Detergent-soluble left ventricle proteome of wild-type, Rbm20 P635L and Rbm20 R636Q knock-in mice

RBM20 is a muscle-specific RNA-binding protein that controls alternative splicing of cardiac transcripts such as titin, and mutations in its arginine/serine-rich region cause a severe, early form of dilated cardiomyopathy. The mouse P635L and R636Q substitutions correspond to human P633L and R634Q and act as gain-of-function variants. Left ventricles of adult mice, 14 to 17 weeks old, that were wild type or homozygous for either knock-in were lysed in the mild detergent NP-40, so that only the soluble part of the proteome was extracted.

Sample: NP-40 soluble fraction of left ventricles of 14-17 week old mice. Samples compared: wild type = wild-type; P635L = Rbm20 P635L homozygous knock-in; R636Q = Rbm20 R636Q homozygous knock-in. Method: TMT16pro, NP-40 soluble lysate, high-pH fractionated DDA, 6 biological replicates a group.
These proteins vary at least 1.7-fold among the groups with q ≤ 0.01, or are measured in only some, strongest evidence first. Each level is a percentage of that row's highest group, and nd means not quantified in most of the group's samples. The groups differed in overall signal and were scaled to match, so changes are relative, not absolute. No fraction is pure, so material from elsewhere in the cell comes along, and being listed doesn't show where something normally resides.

• Fhl2; wild type = 100, P635L = 22, R636Q = 21
• Ogdhl; wild type = 100, P635L = 29, R636Q = 24
• Shmt1; wild type = 100, P635L = 27, R636Q = 25
• Map1a; wild type = 38, P635L = 92, R636Q = 100
• Gnao1; wild type = 34, P635L = 96, R636Q = 100
• Ahnak2; wild type = 30, P635L = 97, R636Q = 100
• Alox5; wild type = 100, P635L = 31, R636Q = 30
• Ankrd1; wild type = 35, P635L = 100, R636Q = 93
• Tnni2; wild type = 25, P635L = 100, R636Q = 81
• Pm20d1; wild type = 100, P635L = 35, R636Q = 33
• Cyb5b; wild type = 100, P635L = 36, R636Q = 36
• Ldhd; wild type = 100, P635L = 30, R636Q = 32
• Mybpc2; wild type = 39, P635L = 100, R636Q = 89
• Acot1; wild type = 100, P635L = 40, R636Q = 48
• AW551984; wild type = 29, P635L = 72, R636Q = 100
• Bckdhb; wild type = 100, P635L = 52, R636Q = 39
• Asns; wild type = 37, P635L = 90, R636Q = 100
• Bckdha; wild type = 100, P635L = 53, R636Q = 42
• Timmdc1; wild type = 100, P635L = 47, R636Q = 40
• Etfdh; wild type = 100, P635L = 49, R636Q = 40
• Ppm1k; wild type = 100, P635L = 49, R636Q = 42
• Hsdl2; wild type = 100, P635L = 51, R636Q = 49
• Dnajc11; wild type = 100, P635L = 49, R636Q = 41
• Slc30a9; wild type = 100, P635L = 50, R636Q = 43
• Aldh6a1; wild type = 100, P635L = 53, R636Q = 45
• Vdac1; wild type = 100, P635L = 53, R636Q = 47
• Nppa; wild type = 36, P635L = 100, R636Q = 91
• Maob; wild type = 100, P635L = 52, R636Q = 43
• Coq3; wild type = 100, P635L = 55, R636Q = 48
• Gap43; wild type = 100, P635L = 44, R636Q = 19
• Ndufb11; wild type = 100, P635L = 55, R636Q = 34
• Cpt1b; wild type = 100, P635L = 52, R636Q = 51
• Vdac3; wild type = 100, P635L = 52, R636Q = 50
• Oxsm; wild type = 100, P635L = 56, R636Q = 51
• Plin2; wild type = 100, P635L = 43, R636Q = 46
• Mfn1; wild type = 100, P635L = 54, R636Q = 54
• Rgs6; wild type = 37, P635L = 100, R636Q = 80
• Opa3; wild type = 100, P635L = 54, R636Q = 47
• Suox; wild type = 100, P635L = 69, R636Q = 53
• Eppk1; wild type = 43, P635L = 100, R636Q = 93
• Klhl40; wild type = 43, P635L = 84, R636Q = 100
• Aldh1l2; wild type = 51, P635L = 89, R636Q = 100
• Mcl1; wild type = 100, P635L = 55, R636Q = 52
• Prodh; wild type = 100, P635L = 55, R636Q = 53
• Arhgap10; wild type = 51, P635L = 81, R636Q = 100
• Nhlrc1; wild type = 100, P635L = 58, R636Q = 40
• Fundc2; wild type = 100, P635L = 58, R636Q = 47
• Immt; wild type = 100, P635L = 59, R636Q = 48
• Phb2; wild type = 100, P635L = 55, R636Q = 50
• Plin5; wild type = 100, P635L = 49, R636Q = 54
• Slc25a13; wild type = 100, P635L = 61, R636Q = 53
• Fah; wild type = 100, P635L = 58, R636Q = 49
• Hccs; wild type = 100, P635L = 60, R636Q = 50
• Ces1d; wild type = 100, P635L = 63, R636Q = 51
• Ivd; wild type = 100, P635L = 58, R636Q = 50
• Isoc1; wild type = 100, P635L = 66, R636Q = 51
• Ccn2; wild type = 33, P635L = 100, R636Q = 79
• Dhrs7; wild type = 48, P635L = 70, R636Q = 100
• Atp5me; wild type = 100, P635L = 54, R636Q = 41
• Ndufs3; wild type = 100, P635L = 60, R636Q = 43
• Ndufs4; wild type = 100, P635L = 63, R636Q = 44
• Fam210a; wild type = 100, P635L = 50, R636Q = 44
• Cox5b; wild type = 100, P635L = 61, R636Q = 52
• Mtfp1; wild type = 100, P635L = 61, R636Q = 54
• Pyroxd2; wild type = 37, P635L = 100, R636Q = 56
• Mtco2; wild type = 100, P635L = 58, R636Q = 51
• Clic5; wild type = 46, P635L = 70, R636Q = 100
• Ntn1; wild type = 100, P635L = 68, R636Q = 53
• Sirt3; wild type = 100, P635L = 62, R636Q = 55
• H4c1; wild type = 90, P635L = 100, R636Q = 43
• Ech1; wild type = 100, P635L = 59, R636Q = 56
• Rbm20; wild type = 56, P635L = 91, R636Q = 100
• Emp2; wild type = 55, P635L = 100, R636Q = 98
• Hadh; wild type = 100, P635L = 65, R636Q = 54
• Pnkd; wild type = 100, P635L = 59, R636Q = 55
• Tfam; wild type = 100, P635L = 61, R636Q = 54
• Gpd2; wild type = 100, P635L = 64, R636Q = 54
• Letm1; wild type = 100, P635L = 56, R636Q = 58
• Ddah1; wild type = 45, P635L = 100, R636Q = 97
• Fhl1; wild type = 52, P635L = 81, R636Q = 100
• Csad; wild type = 56, P635L = 100, R636Q = 96
• Mcur1; wild type = 100, P635L = 64, R636Q = 55
• Cd82; wild type = 57, P635L = 100, R636Q = 89
• Timm17b; wild type = 100, P635L = 63, R636Q = 54
• Slc25a20; wild type = 100, P635L = 52, R636Q = 53
• Dbt; wild type = 100, P635L = 60, R636Q = 57
• Myh7; wild type = 100, P635L = 40, R636Q = 37
• Hsd17b10; wild type = 100, P635L = 61, R636Q = 57
• Tmem38a; wild type = 100, P635L = 46, R636Q = 56
• Grk5; wild type = 48, P635L = 89, R636Q = 100
• Perm1; wild type = 100, P635L = 62, R636Q = 53
• Ndufa10; wild type = 100, P635L = 64, R636Q = 55
• Plin3; wild type = 100, P635L = 62, R636Q = 54
• Mavs; wild type = 100, P635L = 53, R636Q = 52
• H2bc14; wild type = 78, P635L = 100, R636Q = 49
• Slc25a4; wild type = 100, P635L = 60, R636Q = 56
• Slc25a46; wild type = 100, P635L = 57, R636Q = 56
• Farp1; wild type = 53, P635L = 100, R636Q = 100
• Slc25a5; wild type = 100, P635L = 61, R636Q = 57
• Enah; wild type = 52, P635L = 100, R636Q = 91
• Pfkfb1; wild type = 100, P635L = 61, R636Q = 42
• Slc44a2; wild type = 54, P635L = 100, R636Q = 93
• Tmed3; wild type = 56, P635L = 98, R636Q = 100
• Rtn4ip1; wild type = 100, P635L = 66, R636Q = 50
• Atp5mc3; wild type = 100, P635L = 61, R636Q = 47
• Uqcrc1; wild type = 100, P635L = 65, R636Q = 55
• Renbp; wild type = 58, P635L = 100, R636Q = 98
• Ndufs2; wild type = 100, P635L = 64, R636Q = 56
• Dpysl3; wild type = 53, P635L = 98, R636Q = 100
• Rint1; wild type = 54, P635L = 80, R636Q = 100
• Coq10a; wild type = 100, P635L = 61, R636Q = 57
• Uqcrfs1; wild type = 100, P635L = 69, R636Q = 53
• Dmac1; wild type = 100, P635L = 76, R636Q = 55
• Pdp2; wild type = 100, P635L = 62, R636Q = 55
• Ndufa9; wild type = 100, P635L = 64, R636Q = 54
• Atp5f1e; wild type = 100, P635L = 69, R636Q = 50
• Prelp; wild type = 43, P635L = 61, R636Q = 100
• H3-5; wild type = 78, P635L = 100, R636Q = 51
• Ndufs1; wild type = 100, P635L = 63, R636Q = 57
• Pycr2; wild type = 53, P635L = 73, R636Q = 100
• H2ac4; wild type = 82, P635L = 100, R636Q = 48
• Slc25a42; wild type = 100, P635L = 63, R636Q = 52
• Pam; wild type = 54, P635L = 91, R636Q = 100
• Zswim8; wild type = 100, P635L = 45, R636Q = 55
• Abcb6; wild type = 100, P635L = 51, R636Q = 58
• Bri3bp; wild type = 100, P635L = 57, R636Q = 64
• Xirp2; wild type = 56, P635L = 100, R636Q = 99
• Prpsap2; wild type = 53, P635L = 100, R636Q = 92
• Slc25a22; wild type = 100, P635L = 65, R636Q = 54
• Kcnj11; wild type = 100, P635L = 57, R636Q = 69
• Nrap; wild type = 57, P635L = 83, R636Q = 100
• Dhodh; wild type = 100, P635L = 72, R636Q = 58
• Igkv19-93; wild type = 54, P635L = 100, R636Q = 41
• Fech; wild type = 100, P635L = 53, R636Q = 63
• Bgn; wild type = 49, P635L = 100, R636Q = 69
• Pxdn; wild type = 100, P635L = 51, R636Q = 60
• Cd5l; wild type = 100, P635L = 68, R636Q = 50
• Aifm1; wild type = 100, P635L = 66, R636Q = 55
• Atp5pb; wild type = 100, P635L = 63, R636Q = 52
• mt-Nd2; wild type = 100, P635L = 65, R636Q = 50
• Ighm; wild type = 60, P635L = 100, R636Q = 50
• Pgm5; wild type = 55, P635L = 93, R636Q = 100
• Hint3; wild type = 100, P635L = 73, R636Q = 54
• Tspan9; wild type = 57, P635L = 98, R636Q = 100
• Tpm2; wild type = 56, P635L = 100, R636Q = 94
• Cisd1; wild type = 100, P635L = 69, R636Q = 55
• Postn; wild type = 52, P635L = 100, R636Q = 81
• Mov10; wild type = 50, P635L = 100, R636Q = 94
• Atp5f1d; wild type = 100, P635L = 72, R636Q = 54
• Ace; wild type = 57, P635L = 100, R636Q = 95
• Col1a2; wild type = 52, P635L = 100, R636Q = 73
• Xpo4; wild type = 100, P635L = 66, R636Q = 58
• Gfm2; wild type = 100, P635L = 53, R636Q = 63
• Gbp6; wild type = 100, P635L = 55, R636Q = 69
• Tmem65; wild type = 100, P635L = 59, R636Q = 57
• Irs1; wild type = 57, P635L = 83, R636Q = 100
• Dph7; wild type = 56, P635L = 100, R636Q = 56

Many mitochondrial proteins, including both branched-chain ketoacid dehydrogenase subunits, Etfdh, Vdac1, Cox5b and Ndufb11, are roughly halved in the soluble fraction of both mutants. Because only NP-40-soluble material was sampled, this can reflect reduced solubility as well as reduced amount. The heart-stress markers Ankrd1 and Nppa rise in both mutants while Fhl2 drops to about a fifth.